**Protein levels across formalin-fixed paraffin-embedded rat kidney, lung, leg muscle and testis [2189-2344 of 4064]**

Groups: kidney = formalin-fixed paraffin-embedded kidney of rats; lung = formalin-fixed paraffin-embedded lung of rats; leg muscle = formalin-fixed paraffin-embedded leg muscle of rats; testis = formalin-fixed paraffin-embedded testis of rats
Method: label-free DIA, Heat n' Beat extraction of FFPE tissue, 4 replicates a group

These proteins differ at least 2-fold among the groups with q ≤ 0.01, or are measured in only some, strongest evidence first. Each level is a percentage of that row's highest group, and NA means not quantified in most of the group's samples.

Fkbp1a (Peptidyl-prolyl cis-trans isomerase FKBP1A)  kidney = 35, lung = 100, leg muscle = 84, testis = 80
Cep290 (Centrosomal protein 290)  kidney = NA, lung = 100, leg muscle = NA, testis = 15
Ptprd (protein-tyrosine-phosphatase)  kidney = 81, lung = 56, leg muscle = 100, testis = 28
Cdk2 (Cyclin-dependent kinase 2)  kidney = 25, lung = 27, leg muscle = NA, testis = 100
Ocln (Occludin)  kidney = 100, lung = 92, leg muscle = NA, testis = 27
Dguok (Deoxyguanosine kinase)  kidney = 100, lung = 54, leg muscle = 60, testis = 28
Ankrd13a (Ankyrin repeat domain 13a)  kidney = 34, lung = 57, leg muscle = NA, testis = 100
Coa4  kidney = 100, lung = 36, leg muscle = NA, testis = 35
Atp6v0a4 (V-type proton ATPase subunit a)  kidney = 100, lung = NA, leg muscle = 27, testis = NA
Zfp638 (Zinc finger protein 638)  kidney = 35, lung = 42, leg muscle = NA, testis = 100
Bcas2 (Pre-mRNA-splicing factor SPF27)  kidney = 43, lung = 41, leg muscle = 35, testis = 100
Rbm3 (RNA-binding protein 3)  kidney = 26, lung = 38, leg muscle = 41, testis = 100
Dnai1 (Dynein axonemal intermediate chain 1)  kidney = 52, lung = 100, leg muscle = NA, testis = 30
Zbtb20  kidney = 100, lung = 93, leg muscle = NA, testis = 28
Sowahc (Sosondowah ankyrin repeat domain family member C)  kidney = 24, lung = 65, leg muscle = NA, testis = 100
Grsf1 (G-rich sequence factor 1)  kidney = 100, lung = 44, leg muscle = 55, testis = 30
Mtap (S-methyl-5'-thioadenosine phosphorylase)  kidney = 40, lung = 100, leg muscle = 41, testis = 55
Vps37c (VPS37C subunit of ESCRT-I)  kidney = 29, lung = 39, leg muscle = 100, testis = 27
Ech1 (Delta(3,5)-Delta(2,4)-dienoyl-CoA isomerase, mitochondrial)  kidney = 100, lung = 38, leg muscle = 81, testis = 41
Rhpn1 (Rhophilin, Rho GTPase binding protein 1)  kidney = 100, lung = NA, leg muscle = NA, testis = 24
Nup35 (Nucleoporin NUP35)  kidney = 61, lung = 86, leg muscle = 32, testis = 100
Arpc2 (Actin-related protein 2/3 complex subunit 2)  kidney = 87, lung = 100, leg muscle = 41, testis = 30
Hspbp1 (Hsp70-binding protein 1)  kidney = 37, lung = 34, leg muscle = NA, testis = 100
F12 (Coagulation factor XII)  kidney = 72, lung = 100, leg muscle = 24, testis = 42
Ifi47 (Interferon gamma inducible protein 47)  kidney = 39, lung = 100, leg muscle = 58, testis = 21
Cav2 (Caveolin-2)  kidney = NA, lung = 100, leg muscle = 18, testis = NA
Apool  kidney = 100, lung = 35, leg muscle = 63, testis = 25
Golga4 (Golgin subfamily A member 4)  kidney = 36, lung = 48, leg muscle = 100, testis = 76
Eloc (Elongin-C)  kidney = 38, lung = 33, leg muscle = 71, testis = 100
Pygb (Alpha-1,4 glucan phosphorylase)  kidney = 49, lung = 100, leg muscle = 29, testis = 46
Ppat (Amidophosphoribosyltransferase)  kidney = 68, lung = 30, leg muscle = 100, testis = 64
Ncald (Neurocalcin-delta)  kidney = 26, lung = 100, leg muscle = NA, testis = 24
Spaca9 (Sperm acrosome associated 9)  kidney = NA, lung = 23, leg muscle = NA, testis = 100
Stxbp1 (Syntaxin-binding protein 1)  kidney = 35, lung = 100, leg muscle = 36, testis = 45
Hspa14 (Heat shock 70 kDa protein 14)  kidney = 43, lung = 37, leg muscle = 28, testis = 100
Hdhd5 (Haloacid dehalogenase-like hydrolase domain-containing 5)  kidney = 100, lung = 29, leg muscle = 55, testis = 69
M6pr (Cation-dependent mannose-6-phosphate receptor)  kidney = 62, lung = 100, leg muscle = NA, testis = 31
Cbx5 (Cbx5 protein)  kidney = 27, lung = 36, leg muscle = NA, testis = 100
Gosr2 (Golgi SNAP receptor complex member 2)  kidney = 98, lung = 100, leg muscle = 35, testis = 76
Carmil1 (Capping protein regulator and myosin 1 linker 1)  kidney = 44, lung = 38, leg muscle = NA, testis = 100
Stxbp3 (Syntaxin binding protein 3)  kidney = 78, lung = 100, leg muscle = 97, testis = 36
Gpld1 (Phosphatidylinositol-glycan-specific phospholipase D)  kidney = 27, lung = 100, leg muscle = NA, testis = 21
Sh3bgrl3 (SH3 domain-binding glutamic acid-rich-like protein 3)  kidney = 39, lung = 100, leg muscle = 45, testis = 32
Dpy30 (Protein dpy-30 homolog)  kidney = 44, lung = 71, leg muscle = 20, testis = 100
Phf5a (PHD finger-like domain-containing protein 5A)  kidney = 56, lung = 64, leg muscle = 34, testis = 100
Apoh  kidney = 37, lung = 100, leg muscle = 51, testis = 24
Sf3b3 (Splicing factor 3B subunit 3)  kidney = 54, lung = 53, leg muscle = 30, testis = 100
Cs (Citrate synthase)  kidney = 78, lung = 28, leg muscle = 100, testis = 47
Mmgt1 (ER membrane protein complex subunit 5)  kidney = 81, lung = 37, leg muscle = 100, testis = 23
Fbxo30 (F-box only protein 30)  kidney = 20, lung = 19, leg muscle = NA, testis = 100
Nans (N-acetylneuraminate-9-phosphate synthase)  kidney = 100, lung = 73, leg muscle = 33, testis = 38
Gbf1 (Golgi brefeldin A resistant guanine nucleotide exchange factor 1)  kidney = 31, lung = 35, leg muscle = 84, testis = 100
Erap1 (Endoplasmic reticulum aminopeptidase 1)  kidney = 67, lung = 100, leg muscle = 99, testis = 38
Bicd2 (BICD cargo adaptor 2)  kidney = 42, lung = 100, leg muscle = NA, testis = 30
Gstm6  kidney = 18, lung = 26, leg muscle = 29, testis = 100
Fdps (Farnesyl pyrophosphate synthase)  kidney = 36, lung = 58, leg muscle = 60, testis = 100
Rps6ka3 (Ribosomal protein S6 kinase)  kidney = 100, lung = 78, leg muscle = 73, testis = 41
Pkp4  kidney = 100, lung = 44, leg muscle = NA, testis = 20
Aldh18a1 (Delta-1-pyrroline-5-carboxylate synthase)  kidney = 28, lung = 48, leg muscle = 55, testis = 100
Naa15 (N(alpha)-acetyltransferase 15, NatA auxiliary subunit)  kidney = 57, lung = 40, leg muscle = 78, testis = 100
Ylpm1 (YLP motif-containing protein 1)  kidney = 17, lung = 24, leg muscle = 100, testis = 64
Arhgdia (Rho GDP-dissociation inhibitor 1)  kidney = 70, lung = 100, leg muscle = 60, testis = 38
Col4a3 (Collagen type IV alpha 3 chain)  kidney = 80, lung = 100, leg muscle = NA, testis = 34
Capza3 (F-actin-capping protein subunit alpha-3)  kidney = 55, lung = 44, leg muscle = 100, testis = 26
Sat2 (Spermidine/spermine N1-acetyltransferase family member 2)  kidney = 100, lung = 28, leg muscle = NA, testis = 42
Rfk  kidney = 100, lung = 34, leg muscle = 99, testis = 34
Qki (KH domain-containing RNA-binding protein QKI)  kidney = 32, lung = 100, leg muscle = 40, testis = 98
Pkn1 (Serine/threonine-protein kinase N1)  kidney = 45, lung = 100, leg muscle = 31, testis = 61
Dstn (Destrin)  kidney = 58, lung = 100, leg muscle = 31, testis = 41
Polb (DNA polymerase beta)  kidney = 43, lung = 42, leg muscle = 31, testis = 100
Gdpd1 (Lysophospholipase D GDPD1)  kidney = NA, lung = 26, leg muscle = 58, testis = 100
Parp9  kidney = 27, lung = 100, leg muscle = NA, testis = 24
Bola2l2 (BolA-like protein 2)  kidney = 54, lung = 52, leg muscle = 38, testis = 100
Tmx2 (Thioredoxin-related transmembrane protein 2)  kidney = 100, lung = 20, leg muscle = 42, testis = 33
Rras2 (RAS related 2)  kidney = 65, lung = 100, leg muscle = 28, testis = 54
Guk1  kidney = 74, lung = 79, leg muscle = 34, testis = 100
Agpat1 (1-acyl-sn-glycerol-3-phosphate acyltransferase)  kidney = 100, lung = 32, leg muscle = 42, testis = 39
Cnp (2',3'-cyclic-nucleotide 3'-phosphodiesterase)  kidney = 22, lung = 100, leg muscle = 54, testis = 46
Pnkd (PNKD metallo-beta-lactamase domain containing)  kidney = 100, lung = 27, leg muscle = NA, testis = 50
Pgm2l1 (Phosphoglucomutase 2-like 1)  kidney = NA, lung = 38, leg muscle = NA, testis = 100
Gmpr2 (GMP reductase)  kidney = 58, lung = 100, leg muscle = NA, testis = 30
Hdgfl3 (Hepatoma-derived growth factor-related protein 3)  kidney = 62, lung = 95, leg muscle = 31, testis = 100
Pam16 (Presequence translocase associated motor 16)  kidney = 58, lung = 25, leg muscle = 56, testis = 100
Cyld (Ubiquitin carboxyl-terminal hydrolase CYLD)  kidney = 29, lung = 40, leg muscle = NA, testis = 100
Ubl7 (Ubiquitin-like 7)  kidney = 33, lung = 47, leg muscle = NA, testis = 100
Sqor (Sulfide:quinone oxidoreductase, mitochondrial)  kidney = 42, lung = 100, leg muscle = 31, testis = 62
Rfc2 (Replication factor C subunit 2)  kidney = 24, lung = 39, leg muscle = 56, testis = 100
Papss1 (Bifunctional 3'-phosphoadenosine 5'-phosphosulfate synthase 1)  kidney = 100, lung = 62, leg muscle = NA, testis = 31
Setx (Senataxin)  kidney = 13, lung = 14, leg muscle = NA, testis = 100
Tomm20 (Mitochondrial import receptor subunit TOM20 homolog)  kidney = 100, lung = 33, leg muscle = 61, testis = 33
Slc15a2 (Solute carrier family 15 member 2)  kidney = 100, lung = 11, leg muscle = NA, testis = NA
Skp1  kidney = 44, lung = 40, leg muscle = 43, testis = 100
Vapa (Vesicle-associated membrane protein-associated protein A)  kidney = 32, lung = 40, leg muscle = 83, testis = 100
Dnajc3 (DnaJ homolog subfamily C member 3)  kidney = 52, lung = 44, leg muscle = 40, testis = 100
Mtmr9  kidney = 67, lung = 50, leg muscle = 32, testis = 100
Plxna1 (Plexin-A1)  kidney = 24, lung = 78, leg muscle = 32, testis = 100
Cdh2 (Cadherin-2)  kidney = 100, lung = 24, leg muscle = NA, testis = 56
Tpm2  kidney = 27, lung = 100, leg muscle = 57, testis = 49
Tnpo1 (Transportin-1)  kidney = 62, lung = 89, leg muscle = 42, testis = 100
Commd1 (COMM domain-containing protein 1)  kidney = 87, lung = 100, leg muscle = NA, testis = 23
Mrpl1 (Large ribosomal subunit protein uL1m)  kidney = 97, lung = 30, leg muscle = 100, testis = 64
Pdcd4 (Programmed cell death protein 4)  kidney = 32, lung = 45, leg muscle = 32, testis = 100
Mrpl44  kidney = 69, lung = 27, leg muscle = 100, testis = 31
Pecam1 (Platelet endothelial cell adhesion molecule)  kidney = 32, lung = 100, leg muscle = 66, testis = NA
Dhx30 (ATP-dependent RNA helicase DHX30)  kidney = 40, lung = 27, leg muscle = 100, testis = 88
Sympk (Symplekin scaffold protein)  kidney = 22, lung = 44, leg muscle = NA, testis = 100
Stk10 (Serine/threonine-protein kinase 10)  kidney = 16, lung = 100, leg muscle = NA, testis = 89
Mapk12 (Mitogen-activated protein kinase 12)  kidney = NA, lung = 27, leg muscle = 100, testis = NA
Cstb (Cystatin-B)  kidney = 100, lung = 64, leg muscle = 34, testis = 30
Capg (Macrophage-capping protein)  kidney = 41, lung = 100, leg muscle = 82, testis = 35
Bbs7  kidney = 15, lung = NA, leg muscle = NA, testis = 100
RT1-DMa (RT1 class II, locus DMa)  kidney = 21, lung = 98, leg muscle = 100, testis = NA
Tbc1d13 (TBC1 domain family member 13)  kidney = 100, lung = 36, leg muscle = NA, testis = 43
Itga3 (Integrin alpha-3)  kidney = 34, lung = 100, leg muscle = NA, testis = NA
Plbd1 (Phospholipase B-like 1)  kidney = 30, lung = 47, leg muscle = 100, testis = 73
Folh1 (Glutamate carboxypeptidase 2)  kidney = 100, lung = 35, leg muscle = NA, testis = 29
Vwf (von Willebrand factor)  kidney = 9, lung = 100, leg muscle = 26, testis = 15
Cdc34 (Cell division cycle 34, ubiqiutin conjugating enzyme)  kidney = 15, lung = 30, leg muscle = 46, testis = 100
Lsm12 (LSM12 homolog)  kidney = 57, lung = 37, leg muscle = 54, testis = 100
Eif5 (Eukaryotic translation initiation factor 5)  kidney = 41, lung = 50, leg muscle = 38, testis = 100
Dnm3 (Dynamin-3)  kidney = 61, lung = 100, leg muscle = 32, testis = 96
Fus (Fus RNA binding protein)  kidney = 43, lung = 72, leg muscle = 32, testis = 100
Ddhd1  kidney = 64, lung = 9, leg muscle = NA, testis = 100
Ccnk  kidney = 13, lung = 37, leg muscle = 100, testis = 43
Ppp1r18 (RGD1309543 protein)  kidney = 44, lung = 100, leg muscle = 59, testis = 36
Smc6 (Structural maintenance of chromosomes 6)  kidney = 20, lung = NA, leg muscle = NA, testis = 100
Syce2  kidney = NA, lung = 18, leg muscle = NA, testis = 100
Ttc1 (Tetratricopeptide repeat protein 1)  kidney = 46, lung = 51, leg muscle = 40, testis = 100
Pitrm1 (Presequence protease, mitochondrial)  kidney = 100, lung = 31, leg muscle = 56, testis = 39
Ddx39b (Spliceosome RNA helicase Ddx39b)  kidney = 40, lung = 53, leg muscle = 33, testis = 100
Pcbp1 (Poly(rC) binding protein 1)  kidney = 62, lung = 55, leg muscle = 42, testis = 100
Acaca  kidney = 39, lung = 67, leg muscle = 96, testis = 100
Tra2a (Transformer 2 alpha)  kidney = 34, lung = 28, leg muscle = NA, testis = 100
Cybb (NADPH oxidase 2)  kidney = 34, lung = 62, leg muscle = 100, testis = NA
Clint1 (Clathrin interactor 1)  kidney = 100, lung = 88, leg muscle = 34, testis = 53
H2ax  kidney = 27, lung = 58, leg muscle = 29, testis = 100
Parp14 (Poly [ADP-ribose] polymerase)  kidney = 36, lung = 80, leg muscle = 100, testis = 16
F11r (Junctional adhesion molecule A)  kidney = 27, lung = 100, leg muscle = NA, testis = 28
Septin2 (Septin-2)  kidney = 50, lung = 100, leg muscle = 39, testis = 53
Med30 (Mediator of RNA polymerase II transcription subunit 30)  kidney = 18, lung = 52, leg muscle = NA, testis = 100
Sbno1 (Protein strawberry notch homolog 1)  kidney = 29, lung = 44, leg muscle = 33, testis = 100
Amph (Amphiphysin)  kidney = 27, lung = 40, leg muscle = 67, testis = 100
Cast (Calpastatin)  kidney = 51, lung = 100, leg muscle = 75, testis = 38
Tmem160  kidney = 100, lung = 23, leg muscle = NA, testis = NA
Entpd1 (Ectonucleoside triphosphate diphosphohydrolase 1)  kidney = 25, lung = 100, leg muscle = NA, testis = 22
Jmy (Junction mediating and regulatory protein, p53 cofactor)  kidney = 24, lung = NA, leg muscle = NA, testis = 100
Pigr (Polymeric immunoglobulin receptor)  kidney = 22, lung = 100, leg muscle = NA, testis = NA
Erc1 (ELKS/RAB6-interacting/CAST family member 1)  kidney = 34, lung = 62, leg muscle = 100, testis = 34
Ltbp1 (Latent-transforming growth factor beta-binding protein 1)  kidney = 28, lung = 100, leg muscle = NA, testis = 37
Qng1 (Queuosine 5'-phosphate N-glycosylase/hydrolase)  kidney = 100, lung = 48, leg muscle = 37, testis = 63
Src (Proto-oncogene tyrosine-protein kinase Src)  kidney = 48, lung = 100, leg muscle = 32, testis = 62
Ddx42 (ATP-dependent RNA helicase DDX42)  kidney = 38, lung = 58, leg muscle = 46, testis = 100
Prkaca (cAMP-dependent protein kinase catalytic subunit alpha)  kidney = 42, lung = 75, leg muscle = 100, testis = 87
Cad (Multifunctional protein CAD)  kidney = 39, lung = 56, leg muscle = 44, testis = 100
Septin7 (Septin)  kidney = 39, lung = 100, leg muscle = 37, testis = 31
Enah (Protein enabled homolog)  kidney = 39, lung = 59, leg muscle = 57, testis = 100